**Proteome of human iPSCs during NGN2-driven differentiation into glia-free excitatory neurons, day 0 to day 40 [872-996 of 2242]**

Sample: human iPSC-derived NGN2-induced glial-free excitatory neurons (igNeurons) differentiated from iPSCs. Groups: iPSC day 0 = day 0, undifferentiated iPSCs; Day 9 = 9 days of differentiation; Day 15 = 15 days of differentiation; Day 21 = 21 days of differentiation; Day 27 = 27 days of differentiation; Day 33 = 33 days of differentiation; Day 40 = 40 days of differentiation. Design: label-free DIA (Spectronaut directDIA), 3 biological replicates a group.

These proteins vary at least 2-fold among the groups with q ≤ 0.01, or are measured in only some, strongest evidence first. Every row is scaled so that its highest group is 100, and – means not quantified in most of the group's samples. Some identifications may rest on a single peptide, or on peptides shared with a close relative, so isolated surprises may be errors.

Gene name,Protein,iPSC day 0,Day 9,Day 15,Day 21,Day 27,Day 33,Day 40
SRSF12,Serine/arginine-rich splicing factor 12,7,41,57,85,85,100,68
CEBPZ,CCAAT/enhancer-binding protein zeta,100,17,11,–,10,14,–
PAK2,Serine/threonine-protein kinase PAK 2,29,90,100,80,73,55,56
KIAA1217,Sickle tail protein homolog,11,99,80,100,28,46,28
FLOT1,Flotillin-1,26,69,80,100,95,90,92
VDAC2,Non-selective voltage-gated ion channel VDAC2,27,62,67,73,84,97,100
SRGAP2,SLIT-ROBO Rho GTPase-activating protein 2,16,20,59,86,76,100,98
ARID3B,AT-rich interactive domain-containing protein 3B,100,51,50,24,17,–,16
VPS29,Vacuolar protein sorting-associated protein 29,20,43,52,55,74,79,100
NCK2,Cytoplasmic protein NCK2,25,43,71,92,100,96,90
MDH2,"Malate dehydrogenase, mitochondrial",27,53,51,56,68,75,100
PPP4R3A,Serine/threonine-protein phosphatase 4 regulatory subunit 3A,100,48,36,28,25,25,18
HIP1,Huntingtin-interacting protein 1,30,62,83,94,97,94,100
RPL29,Large ribosomal subunit protein eL29,100,41,27,20,15,17,15
RBM17,Splicing factor 45,100,38,32,27,27,19,18
DECR1,"2,4-dienoyl-CoA reductase [(3E)-enoyl-CoA-producing], mitochondrial",28,84,94,85,86,91,100
RAC1,Ras-related C3 botulinum toxin substrate 1,25,67,78,89,97,99,100
EIF3D,Eukaryotic translation initiation factor 3 subunit D,100,40,35,30,30,26,26
TCERG1,Transcription elongation regulator 1,100,63,56,52,41,32,29
AP2M1,AP-2 complex subunit mu,29,56,78,80,86,91,100
RNASEH2B,Ribonuclease H2 subunit B,100,7,–,–,–,–,–
DNAJB1,DnaJ homolog subfamily B member 1,100,27,41,47,60,70,82
UTP14A,U3 small nucleolar RNA-associated protein 14 homolog A,100,7,–,–,–,–,–
ASRGL1,Isoaspartyl peptidase/L-asparaginase,25,72,88,85,98,97,100
ME1,NADP-dependent malic enzyme,27,24,34,54,78,88,100
GRIA2,Glutamate receptor 2,–,19,40,46,59,76,100
LANCL1,Glutathione S-transferase LANCL1,25,84,89,97,91,100,96
RPS12,Small ribosomal subunit protein eS12,100,34,26,28,31,30,34
DCTN6,Dynactin subunit 6,27,99,85,100,86,92,86
DST,Dystonin,13,61,60,75,83,93,100
QARS1,Glutamine--tRNA ligase,100,39,38,33,33,32,32
NEUROG2,Neurogenin-2,13,56,57,86,100,84,93
PRPF6,Pre-mRNA-processing factor 6,100,60,50,38,39,33,28
SLC2A1,"Solute carrier family 2, facilitated glucose transporter member 1",100,51,48,40,31,26,23
DGLUCY,"D-glutamate cyclase, mitochondrial",11,27,35,42,44,56,100
KEAP1,Kelch-like ECH-associated protein 1,100,8,–,–,–,–,–
SEZ6L2,Seizure 6-like protein 2,13,90,100,100,94,92,80
NUP133,Nuclear pore complex protein Nup133,100,39,36,27,25,22,19
EHD1,EH domain-containing protein 1,26,58,76,83,87,100,96
GPN1,GPN-loop GTPase 1,100,24,20,17,17,15,18
PIN1,Peptidyl-prolyl cis-trans isomerase NIMA-interacting 1,30,65,78,84,93,98,100
SART1,U4/U6.U5 tri-snRNP-associated protein 1,100,55,53,36,26,30,21
ALPL,"Alkaline phosphatase, tissue-nonspecific isozyme",100,52,33,30,22,19,18
TES,Testin,27,59,93,100,99,94,84
SNRNP70,U1 small nuclear ribonucleoprotein 70 kDa,100,65,55,48,41,34,28
QDPR,Dihydropteridine reductase,23,57,71,72,77,87,100
GLDC,"Glycine dehydrogenase (decarboxylating), mitochondrial",100,87,41,22,17,21,18
CELF1,CUGBP Elav-like family member 1,100,39,39,26,14,7,9
GUK1,Guanylate kinase,21,80,75,83,97,97,100
EHMT1,Histone-lysine N-methyltransferase EHMT1,100,54,42,36,25,15,13
NDUFS7,"NADH dehydrogenase [ubiquinone] iron-sulfur protein 7, mitochondrial",30,55,65,71,84,93,100
USP10,Ubiquitin carboxyl-terminal hydrolase 10,100,36,36,33,30,26,27
SEPTIN2,Septin-2,87,100,66,44,36,29,28
PRDX6,Peroxiredoxin-6,100,24,24,24,27,27,31
CNN3,Calponin-3,100,75,48,36,31,24,21
HNRNPK,Heterogeneous nuclear ribonucleoprotein K,100,65,65,50,39,33,26
HNRNPH1,Heterogeneous nuclear ribonucleoprotein H,100,89,68,53,46,30,26
EIF3G,Eukaryotic translation initiation factor 3 subunit G,100,38,33,32,31,28,25
GRSF1,G-rich sequence factor 1,100,33,31,35,34,34,30
SNX4,Sorting nexin-4,24,90,100,91,94,87,81
RPS7,Small ribosomal subunit protein eS7,100,34,30,29,34,30,34
CAPG,Macrophage-capping protein,100,42,19,–,–,–,–
SERPINB1,Leukocyte elastase inhibitor,13,22,33,42,57,78,100
DCTPP1,dCTP pyrophosphatase 1,100,50,45,42,28,29,17
DIP2B,Disco-interacting protein 2 homolog B,23,71,98,100,92,94,92
LPCAT1,Lysophosphatidylcholine acyltransferase 1,100,66,56,42,37,27,32
KHSRP,Far upstream element-binding protein 2,100,57,56,47,35,31,29
DNM1L,Dynamin-1-like protein,26,64,65,83,91,100,100
RTN4,Reticulon-4,28,100,77,88,90,88,86
ARL8A,ADP-ribosylation factor-like protein 8A,16,49,69,80,100,93,98
DAB2IP,Disabled homolog 2-interacting protein,19,49,94,73,89,100,94
DYNLT1,Dynein light chain Tctex-type 1,23,98,100,89,91,75,69
PIAS4,E3 SUMO-protein ligase PIAS4,100,43,34,31,31,13,–
ARHGDIA,Rho GDP-dissociation inhibitor 1,31,88,86,97,91,96,100
FAR2,Fatty acyl-CoA reductase 2,13,39,68,100,79,70,60
SPTBN1,"Spectrin beta chain, non-erythrocytic 1",29,30,50,64,80,91,100
GSK3A,Glycogen synthase kinase-3 alpha,30,59,91,100,100,90,93
LGALS3BP,Galectin-3-binding protein,25,34,50,70,79,91,100
GNAZ,Guanine nucleotide-binding protein G(z) subunit alpha,–,41,71,80,85,90,100
DIS3,Exosome complex exonuclease RRP44,100,38,28,29,16,23,20
TERF2IP,Telomeric repeat-binding factor 2-interacting protein 1,15,71,100,64,56,38,41
RAD21,Double-strand-break repair protein rad21 homolog,100,27,25,19,13,–,–
PANX1,Pannexin-1,24,40,57,71,79,97,100
SMU1,WD40 repeat-containing protein SMU1,100,58,52,36,29,33,22
DMTN,Dematin,27,84,91,82,95,90,100
CYCS,Cytochrome c,27,40,35,52,63,90,100
ATP5F1B,"ATP synthase F(1) complex subunit beta, mitochondrial",24,54,60,63,77,87,100
FAM171A2,Protein FAM171A2,–,29,50,70,84,83,100
PLRG1,Pleiotropic regulator 1,100,55,57,29,21,15,11
RALA,Ras-related protein Ral-A,22,52,66,88,91,92,100
EIF2A,Eukaryotic translation initiation factor 2A,100,47,43,35,34,26,22
LPP,Lipoma-preferred partner,100,24,13,12,13,20,22
CNRIP1,CB1 cannabinoid receptor-interacting protein 1,–,43,64,78,89,87,100
NCAPD2,Condensin complex subunit 1,100,6,–,7,4,2,–
ATP9A,Probable phospholipid-transporting ATPase IIA,–,47,78,92,100,98,89
PCBP2,Poly(rC)-binding protein 2,100,60,54,47,41,37,34
BCAM,Basal cell adhesion molecule,58,16,23,34,48,60,100
CIRBP,Cold-inducible RNA-binding protein,27,83,100,82,68,56,45
SMG1,Serine/threonine-protein kinase SMG1,14,43,53,67,71,100,90
DBNL,Drebrin-like protein,28,83,100,97,87,80,68
RPL36,Large ribosomal subunit protein eL36,100,26,13,12,17,10,17
WBP11,WW domain-binding protein 11,100,70,60,43,38,30,26
MCM6,DNA replication licensing factor MCM6,100,12,10,19,12,21,26
MYH10,Myosin-10,34,100,98,89,77,74,66
SHC3,SHC-transforming protein 3,–,19,49,63,72,88,100
HERC1,Probable E3 ubiquitin-protein ligase HERC1,18,52,70,73,100,80,97
SRSF6,Serine/arginine-rich splicing factor 6,100,61,48,37,31,26,21
ZNF207,BUB3-interacting and GLEBS motif-containing protein ZNF207,100,45,40,31,18,17,14
EIF3L,Eukaryotic translation initiation factor 3 subunit L,100,41,25,30,28,27,28
GGH,Gamma-glutamyl hydrolase,20,61,70,76,87,89,100
RPS13,Small ribosomal subunit protein uS15,100,44,33,27,32,24,18
DLL3,Delta-like protein 3,–,100,44,32,16,14,12
HPRT1,Hypoxanthine-guanine phosphoribosyltransferase,41,31,37,51,67,74,100
DLST,"Dihydrolipoyllysine-residue succinyltransferase component of 2-oxoglutarate dehydrogenase complex, mitochondrial",30,53,58,58,73,85,100
IVNS1ABP,Influenza virus NS1A-binding protein,100,10,9,11,6,–,–
TMEM132A,Transmembrane protein 132A,19,76,97,100,91,90,85
ASS1,Argininosuccinate synthase,25,100,47,23,16,15,22
ETFA,"Electron transfer flavoprotein subunit alpha, mitochondrial",29,100,95,80,73,73,85
CD2BP2,CD2 antigen cytoplasmic tail-binding protein 2,100,34,31,22,16,7,11
CD276,CD276 antigen,24,72,100,98,71,71,56
NUP54,Nucleoporin p54,100,39,35,36,26,21,25
PHF5A,PHD finger-like domain-containing protein 5A,100,86,70,53,45,34,21
GATD1,Glutamine amidotransferase-like class 1 domain-containing protein 1,28,64,96,95,100,100,99
TPPP3,Tubulin polymerization-promoting protein family member 3,–,28,52,65,76,90,100
TPR,Nucleoprotein TPR,100,53,50,42,35,28,28